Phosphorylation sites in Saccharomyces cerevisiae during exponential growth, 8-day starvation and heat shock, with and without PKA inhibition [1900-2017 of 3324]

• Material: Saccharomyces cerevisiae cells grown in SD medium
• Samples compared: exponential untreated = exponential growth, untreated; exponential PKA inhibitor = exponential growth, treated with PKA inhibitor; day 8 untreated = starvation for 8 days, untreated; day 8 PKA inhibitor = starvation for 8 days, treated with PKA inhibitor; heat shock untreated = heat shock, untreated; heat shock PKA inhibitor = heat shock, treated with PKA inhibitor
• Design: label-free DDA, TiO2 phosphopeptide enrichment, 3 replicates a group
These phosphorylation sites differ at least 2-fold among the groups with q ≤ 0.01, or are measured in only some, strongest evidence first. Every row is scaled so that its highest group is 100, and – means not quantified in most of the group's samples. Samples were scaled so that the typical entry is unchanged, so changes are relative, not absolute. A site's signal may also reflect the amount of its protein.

• YER079W S30 Uncharacterized protein YER079W [P40052]	exponential untreated = –, exponential PKA inhibitor = 70, day 8 untreated = 64, day 8 PKA inhibitor = 100, heat shock untreated = 22, heat shock PKA inhibitor = 26
• RAS2 S262 Ras-like protein 2 [P01120]	exponential untreated = 29, exponential PKA inhibitor = 50, day 8 untreated = –, day 8 PKA inhibitor = 100, heat shock untreated = 13, heat shock PKA inhibitor = 39
• YNL115C S222 Uncharacterized vacuolar membrane protein YNL115C [P53925]	exponential untreated = –, exponential PKA inhibitor = 16, day 8 untreated = –, day 8 PKA inhibitor = 100, heat shock untreated = 14, heat shock PKA inhibitor = 27
• EIS1 S584 Eisosome protein 1 [Q05050]	exponential untreated = 100, exponential PKA inhibitor = 70, day 8 untreated = 56, day 8 PKA inhibitor = 30, heat shock untreated = 19, heat shock PKA inhibitor = –
• TFG1 S515 Transcription initiation factor IIF subunit alpha [P41895]	exponential untreated = 65, exponential PKA inhibitor = 100, day 8 untreated = 23, day 8 PKA inhibitor = 25, heat shock untreated = 89, heat shock PKA inhibitor = 83
• RAS1 T201 Ras-like protein 1 [P01119]	exponential untreated = 100, exponential PKA inhibitor = 91, day 8 untreated = –, day 8 PKA inhibitor = –, heat shock untreated = –, heat shock PKA inhibitor = 25
• ENT2 T479 Epsin-2 [Q05785]	exponential untreated = 37, exponential PKA inhibitor = 35, day 8 untreated = 100, day 8 PKA inhibitor = 54, heat shock untreated = 26, heat shock PKA inhibitor = 38
• CPR1 S145 Peptidyl-prolyl cis-trans isomerase [P14832]	exponential untreated = 24, exponential PKA inhibitor = 22, day 8 untreated = 29, day 8 PKA inhibitor = 37, heat shock untreated = 65, heat shock PKA inhibitor = 100
• SND1 S515 SRP-independent targeting protein 1 [Q04007]	exponential untreated = 100, exponential PKA inhibitor = –, day 8 untreated = –, day 8 PKA inhibitor = 21, heat shock untreated = 68, heat shock PKA inhibitor = –
• YCK1 S422 Casein kinase I homolog 1 [P23291]	exponential untreated = 77, exponential PKA inhibitor = 37, day 8 untreated = 22, day 8 PKA inhibitor = 46, heat shock untreated = 68, heat shock PKA inhibitor = 100
• ZRG17 S498 Protein ZRG17 [P53735]	exponential untreated = 79, exponential PKA inhibitor = 67, day 8 untreated = 17, day 8 PKA inhibitor = 51, heat shock untreated = 61, heat shock PKA inhibitor = 100
• EDE1 S1008 EH domain-containing and endocytosis protein 1 [P34216]	exponential untreated = 72, exponential PKA inhibitor = 100, day 8 untreated = 19, day 8 PKA inhibitor = 70, heat shock untreated = 55, heat shock PKA inhibitor = 41
• BNI4 S278 Protein BNI4 [P53858]	exponential untreated = 41, exponential PKA inhibitor = 38, day 8 untreated = –, day 8 PKA inhibitor = 25, heat shock untreated = 83, heat shock PKA inhibitor = 100
• LSP1 S27 Sphingolipid long chain base-responsive protein LSP1 [Q12230]	exponential untreated = 16, exponential PKA inhibitor = –, day 8 untreated = 67, day 8 PKA inhibitor = 100, heat shock untreated = 14, heat shock PKA inhibitor = –
• VAC14 S867 Vacuole morphology and inheritance protein 14 [Q06708]	exponential untreated = 53, exponential PKA inhibitor = 72, day 8 untreated = 21, day 8 PKA inhibitor = 51, heat shock untreated = 100, heat shock PKA inhibitor = 98
• NOT3 S442 General negative regulator of transcription subunit 3 [P06102]	exponential untreated = 100, exponential PKA inhibitor = 31, day 8 untreated = 84, day 8 PKA inhibitor = –, heat shock untreated = –, heat shock PKA inhibitor = 22
• APM4 S181 AP-2 complex subunit mu [Q99186]	exponential untreated = 100, exponential PKA inhibitor = 72, day 8 untreated = 24, day 8 PKA inhibitor = 45, heat shock untreated = 41, heat shock PKA inhibitor = 17
• SPA2 T1179 Protein SPA2 [P23201]	exponential untreated = 60, exponential PKA inhibitor = 42, day 8 untreated = –, day 8 PKA inhibitor = 17, heat shock untreated = 72, heat shock PKA inhibitor = 100
• BNI4 S281 Protein BNI4 [P53858]	exponential untreated = 20, exponential PKA inhibitor = 24, day 8 untreated = –, day 8 PKA inhibitor = 25, heat shock untreated = 75, heat shock PKA inhibitor = 100
• BUD3 S1501 Bud site selection protein 3 [P25558]	exponential untreated = 33, exponential PKA inhibitor = 100, day 8 untreated = –, day 8 PKA inhibitor = –, heat shock untreated = 31, heat shock PKA inhibitor = 22
• YHR097C S221 Uncharacterized protein YHR097C [P38809]	exponential untreated = 30, exponential PKA inhibitor = 100, day 8 untreated = –, day 8 PKA inhibitor = 24, heat shock untreated = 51, heat shock PKA inhibitor = 48
• YAP1 S590 AP-1-like transcription factor YAP1 [P19880]	exponential untreated = –, exponential PKA inhibitor = –, day 8 untreated = 100, day 8 PKA inhibitor = 20, heat shock untreated = –, heat shock PKA inhibitor = –
• MDS3 S698 Negative regulator of sporulation MDS3 [P53094]	exponential untreated = 100, exponential PKA inhibitor = 17, day 8 untreated = 39, day 8 PKA inhibitor = 47, heat shock untreated = 76, heat shock PKA inhibitor = 16
• RGC1 S1021 Regulator of the glycerol channel 1 [Q06108]	exponential untreated = 81, exponential PKA inhibitor = 96, day 8 untreated = –, day 8 PKA inhibitor = 25, heat shock untreated = 100, heat shock PKA inhibitor = 73
• MVB12 S94 Multivesicular body sorting factor 12 [P42939]	exponential untreated = 100, exponential PKA inhibitor = 23, day 8 untreated = –, day 8 PKA inhibitor = –, heat shock untreated = –, heat shock PKA inhibitor = 19
• RTS3 S202 Protein phosphatase type 2A regulatory subunit RTS3 [P53289]	exponential untreated = –, exponential PKA inhibitor = –, day 8 untreated = 17, day 8 PKA inhibitor = 100, heat shock untreated = –, heat shock PKA inhibitor = –
• YPK9 S108 Vacuolar cation-transporting ATPase YPK9 [Q12697]	exponential untreated = 100, exponential PKA inhibitor = 65, day 8 untreated = 26, day 8 PKA inhibitor = 18, heat shock untreated = 17, heat shock PKA inhibitor = –
• CCC1 T32 Protein CCC1 [P47818]	exponential untreated = –, exponential PKA inhibitor = –, day 8 untreated = 100, day 8 PKA inhibitor = 14, heat shock untreated = 70, heat shock PKA inhibitor = –
• YSP2 S596 Membrane-anchored lipid-binding protein YSP2 [Q06681]	exponential untreated = 63, exponential PKA inhibitor = 40, day 8 untreated = 23, day 8 PKA inhibitor = 26, heat shock untreated = 100, heat shock PKA inhibitor = 81
• PMA1 S911 Plasma membrane ATPase 1 [P05030]	exponential untreated = 22, exponential PKA inhibitor = 23, day 8 untreated = 79, day 8 PKA inhibitor = 100, heat shock untreated = 42, heat shock PKA inhibitor = 22
• TIF3 S71 Eukaryotic translation initiation factor 4B [P34167]	exponential untreated = 81, exponential PKA inhibitor = 79, day 8 untreated = 29, day 8 PKA inhibitor = 22, heat shock untreated = 85, heat shock PKA inhibitor = 100
• RPS7B T117 Small ribosomal subunit protein eS7B [P48164]	exponential untreated = –, exponential PKA inhibitor = 27, day 8 untreated = 23, day 8 PKA inhibitor = 29, heat shock untreated = 100, heat shock PKA inhibitor = 94
• VAM7 S232 Vacuolar morphogenesis protein 7 [P32912]	exponential untreated = 22, exponential PKA inhibitor = 38, day 8 untreated = 100, day 8 PKA inhibitor = –, heat shock untreated = 29, heat shock PKA inhibitor = –
• YDL199C S65 Putative metabolite transport protein YDL199C [Q12407]	exponential untreated = 19, exponential PKA inhibitor = 72, day 8 untreated = 21, day 8 PKA inhibitor = 82, heat shock untreated = 68, heat shock PKA inhibitor = 100
• DRE2 S186 Fe-S cluster assembly protein DRE2 [P36152]	exponential untreated = 100, exponential PKA inhibitor = 64, day 8 untreated = –, day 8 PKA inhibitor = –, heat shock untreated = 62, heat shock PKA inhibitor = 18
• PIB2 S174 Glutamine sensor PIB2 [P53191]	exponential untreated = –, exponential PKA inhibitor = 57, day 8 untreated = –, day 8 PKA inhibitor = 17, heat shock untreated = 72, heat shock PKA inhibitor = 100
• GIP3 S1028 GLC7-interacting protein 3 [Q03016]	exponential untreated = 21, exponential PKA inhibitor = 25, day 8 untreated = –, day 8 PKA inhibitor = 23, heat shock untreated = 100, heat shock PKA inhibitor = 86
• GIP4 S499 GLC7-interacting protein 4 [P39732]	exponential untreated = 21, exponential PKA inhibitor = –, day 8 untreated = 86, day 8 PKA inhibitor = 100, heat shock untreated = 19, heat shock PKA inhibitor = –
• PDR12 S52 ATP-dependent permease PDR12 [Q02785]	exponential untreated = 100, exponential PKA inhibitor = 42, day 8 untreated = 20, day 8 PKA inhibitor = 56, heat shock untreated = 47, heat shock PKA inhibitor = 46
• MNR2 S117 Manganese resistance protein MNR2 [P35724]	exponential untreated = 35, exponential PKA inhibitor = 48, day 8 untreated = –, day 8 PKA inhibitor = 22, heat shock untreated = 96, heat shock PKA inhibitor = 100
• BUD3 T921 Bud site selection protein 3 [P25558]	exponential untreated = 89, exponential PKA inhibitor = 100, day 8 untreated = –, day 8 PKA inhibitor = –, heat shock untreated = 51, heat shock PKA inhibitor = 23
• TRK1 T592 High-affinity potassium transport protein [P12685]	exponential untreated = 68, exponential PKA inhibitor = 48, day 8 untreated = 29, day 8 PKA inhibitor = 14, heat shock untreated = 100, heat shock PKA inhibitor = 73
• TEF1 S157 Elongation factor 1-alpha [P02994]	exponential untreated = 22, exponential PKA inhibitor = –, day 8 untreated = 100, day 8 PKA inhibitor = –, heat shock untreated = 25, heat shock PKA inhibitor = 15
• YLR326W S189 Uncharacterized membrane protein YLR326W [Q06170]	exponential untreated = –, exponential PKA inhibitor = –, day 8 untreated = 32, day 8 PKA inhibitor = 100, heat shock untreated = 22, heat shock PKA inhibitor = 21
• CYR1 T389 Adenylate cyclase [P08678]	exponential untreated = 30, exponential PKA inhibitor = 31, day 8 untreated = 100, day 8 PKA inhibitor = 17, heat shock untreated = 27, heat shock PKA inhibitor = –
• NOP56 S159 Nucleolar protein 56 [Q12460]	exponential untreated = –, exponential PKA inhibitor = –, day 8 untreated = 100, day 8 PKA inhibitor = 25, heat shock untreated = –, heat shock PKA inhibitor = –
• SRB4 T56 Mediator of RNA polymerase II transcription subunit 17 [P32569]	exponential untreated = 100, exponential PKA inhibitor = 66, day 8 untreated = –, day 8 PKA inhibitor = –, heat shock untreated = 40, heat shock PKA inhibitor = 26
• IST2 S767 Increased sodium tolerance protein 2 [P38250]	exponential untreated = 93, exponential PKA inhibitor = 100, day 8 untreated = 33, day 8 PKA inhibitor = 22, heat shock untreated = 18, heat shock PKA inhibitor = 27
• GUT1 S657 Glycerol kinase [P32190]	exponential untreated = –, exponential PKA inhibitor = –, day 8 untreated = 100, day 8 PKA inhibitor = 22, heat shock untreated = –, heat shock PKA inhibitor = –
• MAM3 S522 Protein MAM3 [Q12296]	exponential untreated = 65, exponential PKA inhibitor = 35, day 8 untreated = 100, day 8 PKA inhibitor = 23, heat shock untreated = 13, heat shock PKA inhibitor = 38
• YPL247C S12 WD repeat-containing protein YPL247C [Q12523]	exponential untreated = 30, exponential PKA inhibitor = –, day 8 untreated = –, day 8 PKA inhibitor = 100, heat shock untreated = –, heat shock PKA inhibitor = 15
• GLC8 S184 Protein GLC8 [P41818]	exponential untreated = 29, exponential PKA inhibitor = 26, day 8 untreated = 51, day 8 PKA inhibitor = 100, heat shock untreated = 28, heat shock PKA inhibitor = 24
• YBR085C-A S52 Uncharacterized protein YBR085C-A [O43137]	exponential untreated = –, exponential PKA inhibitor = –, day 8 untreated = 22, day 8 PKA inhibitor = 100, heat shock untreated = –, heat shock PKA inhibitor = –
• CTR1 S335 Copper transport protein CTR1 [P49573]	exponential untreated = –, exponential PKA inhibitor = 19, day 8 untreated = 100, day 8 PKA inhibitor = –, heat shock untreated = 39, heat shock PKA inhibitor = –
• LRE1 S156 Laminarase-resistance protein LRE1 [P25579]	exponential untreated = 20, exponential PKA inhibitor = –, day 8 untreated = 100, day 8 PKA inhibitor = 22, heat shock untreated = –, heat shock PKA inhibitor = –
• HAA1 S231 Transcriptional activator HAA1 [Q12753]	exponential untreated = 100, exponential PKA inhibitor = 65, day 8 untreated = 19, day 8 PKA inhibitor = –, heat shock untreated = –, heat shock PKA inhibitor = –
• KSP1 S815 Serine/threonine-protein kinase KSP1 [P38691]	exponential untreated = 100, exponential PKA inhibitor = –, day 8 untreated = 20, day 8 PKA inhibitor = 18, heat shock untreated = –, heat shock PKA inhibitor = 35
• SEG1 S702 Eisosome protein SEG1 [Q04279]	exponential untreated = 17, exponential PKA inhibitor = 34, day 8 untreated = 100, day 8 PKA inhibitor = –, heat shock untreated = –, heat shock PKA inhibitor = –
• RTK1 S81 Probable serine/threonine-protein kinase RTK1 [Q12100]	exponential untreated = 56, exponential PKA inhibitor = 100, day 8 untreated = 35, day 8 PKA inhibitor = 98, heat shock untreated = 22, heat shock PKA inhibitor = 35
• FUN19 S211 SWIRM domain-containing protein FUN19 [P28003]	exponential untreated = –, exponential PKA inhibitor = 32, day 8 untreated = 18, day 8 PKA inhibitor = 100, heat shock untreated = –, heat shock PKA inhibitor = 38
• RCN2 S183 Regulator of calcineurin 2 [Q12044]	exponential untreated = 67, exponential PKA inhibitor = 17, day 8 untreated = 82, day 8 PKA inhibitor = 100, heat shock untreated = 52, heat shock PKA inhibitor = 43
• RHO5 T244 GTP-binding protein RHO5 [P53879]	exponential untreated = –, exponential PKA inhibitor = 32, day 8 untreated = 8, day 8 PKA inhibitor = 100, heat shock untreated = 61, heat shock PKA inhibitor = –
• ADE1 S128 Phosphoribosylaminoimidazole-succinocarboxamide synthase [P27616]	exponential untreated = –, exponential PKA inhibitor = –, day 8 untreated = 100, day 8 PKA inhibitor = 22, heat shock untreated = –, heat shock PKA inhibitor = –
• CDC3 S509 Cell division control protein 3 [P32457]	exponential untreated = 66, exponential PKA inhibitor = 49, day 8 untreated = 100, day 8 PKA inhibitor = 91, heat shock untreated = 44, heat shock PKA inhibitor = 26
• REG1 S936 Resistance to glucose repression protein 1 [Q00816]	exponential untreated = –, exponential PKA inhibitor = –, day 8 untreated = 100, day 8 PKA inhibitor = 24, heat shock untreated = –, heat shock PKA inhibitor = –
• APL4 S7 AP-1 complex subunit gamma-1 [Q12028]	exponential untreated = –, exponential PKA inhibitor = –, day 8 untreated = 100, day 8 PKA inhibitor = 20, heat shock untreated = –, heat shock PKA inhibitor = –
• NOP6 S45 Nucleolar protein 6 [Q07623]	exponential untreated = 20, exponential PKA inhibitor = 45, day 8 untreated = 100, day 8 PKA inhibitor = 53, heat shock untreated = –, heat shock PKA inhibitor = 85
• LSP1 S59 Sphingolipid long chain base-responsive protein LSP1 [Q12230]	exponential untreated = 20, exponential PKA inhibitor = 29, day 8 untreated = 78, day 8 PKA inhibitor = 70, heat shock untreated = 97, heat shock PKA inhibitor = 100
• AIM21 S284 Altered inheritance of mitochondria protein 21 [P40563]	exponential untreated = 18, exponential PKA inhibitor = 20, day 8 untreated = 100, day 8 PKA inhibitor = 38, heat shock untreated = 55, heat shock PKA inhibitor = 59
• SEC7 S772 ADP-ribosylation factor guanine nucleotide-exchange factor SEC7 [P11075]	exponential untreated = 87, exponential PKA inhibitor = 98, day 8 untreated = 59, day 8 PKA inhibitor = 100, heat shock untreated = 19, heat shock PKA inhibitor = 28
• GYP1 S87 GTPase-activating protein GYP1 [Q08484]	exponential untreated = 100, exponential PKA inhibitor = 91, day 8 untreated = –, day 8 PKA inhibitor = 30, heat shock untreated = 14, heat shock PKA inhibitor = 33
• PRP22 S293 Pre-mRNA-splicing factor ATP-dependent RNA helicase PRP22 [P24384]	exponential untreated = 100, exponential PKA inhibitor = –, day 8 untreated = 22, day 8 PKA inhibitor = 39, heat shock untreated = 33, heat shock PKA inhibitor = –
• MSH6 S224 DNA mismatch repair protein MSH6 [Q03834]	exponential untreated = –, exponential PKA inhibitor = –, day 8 untreated = –, day 8 PKA inhibitor = 25, heat shock untreated = 100, heat shock PKA inhibitor = 60
• BNI1 T1918 Protein BNI1 [P41832]	exponential untreated = 17, exponential PKA inhibitor = 19, day 8 untreated = 100, day 8 PKA inhibitor = 17, heat shock untreated = 23, heat shock PKA inhibitor = 18
• BNI1 S1170 Protein BNI1 [P41832]	exponential untreated = 80, exponential PKA inhibitor = 100, day 8 untreated = 29, day 8 PKA inhibitor = 59, heat shock untreated = 84, heat shock PKA inhibitor = 97
• RIM15 S1502 Serine/threonine-protein kinase RIM15 [P43565]	exponential untreated = –, exponential PKA inhibitor = –, day 8 untreated = 22, day 8 PKA inhibitor = 100, heat shock untreated = –, heat shock PKA inhibitor = –
• SEG2 S504 Eisosome protein SEG2 [P34250]	exponential untreated = 19, exponential PKA inhibitor = 36, day 8 untreated = –, day 8 PKA inhibitor = 17, heat shock untreated = 100, heat shock PKA inhibitor = –
• KIN1 S660 Serine/threonine protein kinase KIN1 [P13185]	exponential untreated = 23, exponential PKA inhibitor = 39, day 8 untreated = 84, day 8 PKA inhibitor = 100, heat shock untreated = 48, heat shock PKA inhibitor = 17
• AXL2 S653 Axial budding pattern protein 2 [P38928]	exponential untreated = 100, exponential PKA inhibitor = 56, day 8 untreated = –, day 8 PKA inhibitor = –, heat shock untreated = 73, heat shock PKA inhibitor = 25
• UTP22 S10 U3 small nucleolar RNA-associated protein 22 [P53254]	exponential untreated = 100, exponential PKA inhibitor = 32, day 8 untreated = 74, day 8 PKA inhibitor = 23, heat shock untreated = 43, heat shock PKA inhibitor = 31
• RPS14B S12 Small ribosomal subunit protein uS11B [P39516]	exponential untreated = 61, exponential PKA inhibitor = 65, day 8 untreated = 91, day 8 PKA inhibitor = 28, heat shock untreated = 100, heat shock PKA inhibitor = 47
• WHI4 S24 Protein WHI4 [Q07655]	exponential untreated = 25, exponential PKA inhibitor = 100, day 8 untreated = –, day 8 PKA inhibitor = –, heat shock untreated = 19, heat shock PKA inhibitor = 32
• NPR3 S293 Nitrogen permease regulator 3 [P38742]	exponential untreated = –, exponential PKA inhibitor = –, day 8 untreated = 100, day 8 PKA inhibitor = 24, heat shock untreated = 21, heat shock PKA inhibitor = –
• PGI1 S470 Glucose-6-phosphate isomerase [P12709]	exponential untreated = 41, exponential PKA inhibitor = 26, day 8 untreated = 75, day 8 PKA inhibitor = 100, heat shock untreated = 48, heat shock PKA inhibitor = 27
• NET1 S497 Nucleolar protein NET1 [P47035]	exponential untreated = 100, exponential PKA inhibitor = 69, day 8 untreated = 28, day 8 PKA inhibitor = 24, heat shock untreated = 48, heat shock PKA inhibitor = 42
• LTE1 S689 Guanine nucleotide exchange factor LTE1 [P07866]	exponential untreated = 100, exponential PKA inhibitor = 48, day 8 untreated = 21, day 8 PKA inhibitor = –, heat shock untreated = 74, heat shock PKA inhibitor = 53
• YGR126W S191 Uncharacterized protein YGR126W [P53274]	exponential untreated = –, exponential PKA inhibitor = –, day 8 untreated = 14, day 8 PKA inhibitor = 100, heat shock untreated = –, heat shock PKA inhibitor = 13
• PCT1 S16 Choline-phosphate cytidylyltransferase [P13259]	exponential untreated = 23, exponential PKA inhibitor = –, day 8 untreated = 100, day 8 PKA inhibitor = 39, heat shock untreated = –, heat shock PKA inhibitor = –
• HXT1 S38 Low-affinity glucose transporter HXT1 [P32465]	exponential untreated = 100, exponential PKA inhibitor = 100, day 8 untreated = –, day 8 PKA inhibitor = –, heat shock untreated = 51, heat shock PKA inhibitor = 26
• NOP1 S116 rRNA 2'-O-methyltransferase fibrillarin [P15646]	exponential untreated = –, exponential PKA inhibitor = –, day 8 untreated = 100, day 8 PKA inhibitor = –, heat shock untreated = 30, heat shock PKA inhibitor = 20
• INP52 S1016 Polyphosphatidylinositol phosphatase INP52 [P50942]	exponential untreated = –, exponential PKA inhibitor = 56, day 8 untreated = 16, day 8 PKA inhibitor = 38, heat shock untreated = 100, heat shock PKA inhibitor = 84
• KEL1 S55 Kelch repeat-containing protein 1 [P38853]	exponential untreated = 100, exponential PKA inhibitor = 52, day 8 untreated = –, day 8 PKA inhibitor = 20, heat shock untreated = –, heat shock PKA inhibitor = –
• RPL24A S7 Large ribosomal subunit protein eL24A [P04449]	exponential untreated = –, exponential PKA inhibitor = 18, day 8 untreated = 100, day 8 PKA inhibitor = 22, heat shock untreated = 35, heat shock PKA inhibitor = 28
• DSF2 S469 Protein DSF2 [P38213]	exponential untreated = 100, exponential PKA inhibitor = 28, day 8 untreated = –, day 8 PKA inhibitor = –, heat shock untreated = –, heat shock PKA inhibitor = –
• BEM2 S1016 GTPase-activating protein BEM2/IPL2 [P39960]	exponential untreated = 100, exponential PKA inhibitor = 47, day 8 untreated = –, day 8 PKA inhibitor = 21, heat shock untreated = 46, heat shock PKA inhibitor = 47
• ZRG17 S496 Protein ZRG17 [P53735]	exponential untreated = 100, exponential PKA inhibitor = 81, day 8 untreated = 17, day 8 PKA inhibitor = 34, heat shock untreated = 32, heat shock PKA inhibitor = 52
• RGA1 T278 Rho-type GTPase-activating protein 1 [P39083]	exponential untreated = 100, exponential PKA inhibitor = 39, day 8 untreated = 31, day 8 PKA inhibitor = –, heat shock untreated = 23, heat shock PKA inhibitor = 34
• LCB4 S154 Sphingoid long chain base kinase 4 [Q12246]	exponential untreated = 97, exponential PKA inhibitor = 100, day 8 untreated = –, day 8 PKA inhibitor = –, heat shock untreated = 75, heat shock PKA inhibitor = 29
• ATG31 S116 Autophagy-related protein 31 [Q12421]	exponential untreated = –, exponential PKA inhibitor = 20, day 8 untreated = 100, day 8 PKA inhibitor = 34, heat shock untreated = –, heat shock PKA inhibitor = –
• TY1B-PL S10 Transposon Ty1-PL Gag-Pol polyprotein [Q12414]	exponential untreated = 26, exponential PKA inhibitor = 46, day 8 untreated = 100, day 8 PKA inhibitor = 33, heat shock untreated = 55, heat shock PKA inhibitor = 75
• GPA2 T13 Guanine nucleotide-binding protein alpha-2 subunit [P10823]	exponential untreated = –, exponential PKA inhibitor = –, day 8 untreated = 100, day 8 PKA inhibitor = 19, heat shock untreated = –, heat shock PKA inhibitor = –
• SAM3 S20 S-adenosylmethionine permease SAM3 [Q08986]	exponential untreated = 100, exponential PKA inhibitor = 23, day 8 untreated = –, day 8 PKA inhibitor = –, heat shock untreated = 32, heat shock PKA inhibitor = 14
• APL3 S714 AP-2 complex subunit alpha [P38065]	exponential untreated = 100, exponential PKA inhibitor = 60, day 8 untreated = –, day 8 PKA inhibitor = –, heat shock untreated = 43, heat shock PKA inhibitor = 20
• PAL1 S114 Protein PAL1 [Q05518]	exponential untreated = 52, exponential PKA inhibitor = –, day 8 untreated = 10, day 8 PKA inhibitor = 30, heat shock untreated = 100, heat shock PKA inhibitor = –
• TCB3 S1335 Tricalbin-3 [Q03640]	exponential untreated = 49, exponential PKA inhibitor = 100, day 8 untreated = –, day 8 PKA inhibitor = 23, heat shock untreated = –, heat shock PKA inhibitor = 42
• RSC1 S655 Chromatin structure-remodeling complex subunit RSC1 [P53236]	exponential untreated = –, exponential PKA inhibitor = –, day 8 untreated = 58, day 8 PKA inhibitor = 100, heat shock untreated = 16, heat shock PKA inhibitor = –
• SYT1 S101 Arf guanine nucleotide exchange factor SYT1 [Q06836]	exponential untreated = 14, exponential PKA inhibitor = 26, day 8 untreated = –, day 8 PKA inhibitor = 100, heat shock untreated = 30, heat shock PKA inhibitor = 38
• ECM21 S140 Protein ECM21 [P38167]	exponential untreated = 91, exponential PKA inhibitor = 80, day 8 untreated = 23, day 8 PKA inhibitor = 70, heat shock untreated = 56, heat shock PKA inhibitor = 100
• TPO3 S124 Polyamine transporter 3 [Q06451]	exponential untreated = 63, exponential PKA inhibitor = 100, day 8 untreated = 21, day 8 PKA inhibitor = –, heat shock untreated = 22, heat shock PKA inhibitor = 12
• MUK1 S67 Protein MUK1 [Q02866]	exponential untreated = 44, exponential PKA inhibitor = 57, day 8 untreated = 17, day 8 PKA inhibitor = 71, heat shock untreated = 59, heat shock PKA inhibitor = 100
• SWA2 S312 Auxilin-like clathrin uncoating factor SWA2 [Q06677]	exponential untreated = –, exponential PKA inhibitor = –, day 8 untreated = 100, day 8 PKA inhibitor = –, heat shock untreated = 16, heat shock PKA inhibitor = –
• HPC2 S510 Histone promoter control protein 2 [Q01448]	exponential untreated = –, exponential PKA inhibitor = –, day 8 untreated = 100, day 8 PKA inhibitor = 66, heat shock untreated = –, heat shock PKA inhibitor = 16
• SEG1 S818 Eisosome protein SEG1 [Q04279]	exponential untreated = –, exponential PKA inhibitor = –, day 8 untreated = 100, day 8 PKA inhibitor = 22, heat shock untreated = –, heat shock PKA inhibitor = –
• ROM2 S144 RHO1 GDP-GTP exchange protein 2 [P51862]	exponential untreated = 100, exponential PKA inhibitor = 72, day 8 untreated = 72, day 8 PKA inhibitor = 58, heat shock untreated = –, heat shock PKA inhibitor = 31
• MSL5 S376 Branchpoint-bridging protein [Q12186]	exponential untreated = 24, exponential PKA inhibitor = 100, day 8 untreated = 50, day 8 PKA inhibitor = 80, heat shock untreated = 72, heat shock PKA inhibitor = 98
• VHC1 S897 Vacuolar cation-chloride cotransporter 1 [P38329]	exponential untreated = 31, exponential PKA inhibitor = 19, day 8 untreated = –, day 8 PKA inhibitor = –, heat shock untreated = –, heat shock PKA inhibitor = 100
• BMH1 S73 Protein BMH1 [P29311]	exponential untreated = 26, exponential PKA inhibitor = 21, day 8 untreated = 80, day 8 PKA inhibitor = 100, heat shock untreated = 41, heat shock PKA inhibitor = 72
• FMP42 S238 Protein FMP42 [Q04991]	exponential untreated = –, exponential PKA inhibitor = –, day 8 untreated = 37, day 8 PKA inhibitor = 21, heat shock untreated = 100, heat shock PKA inhibitor = –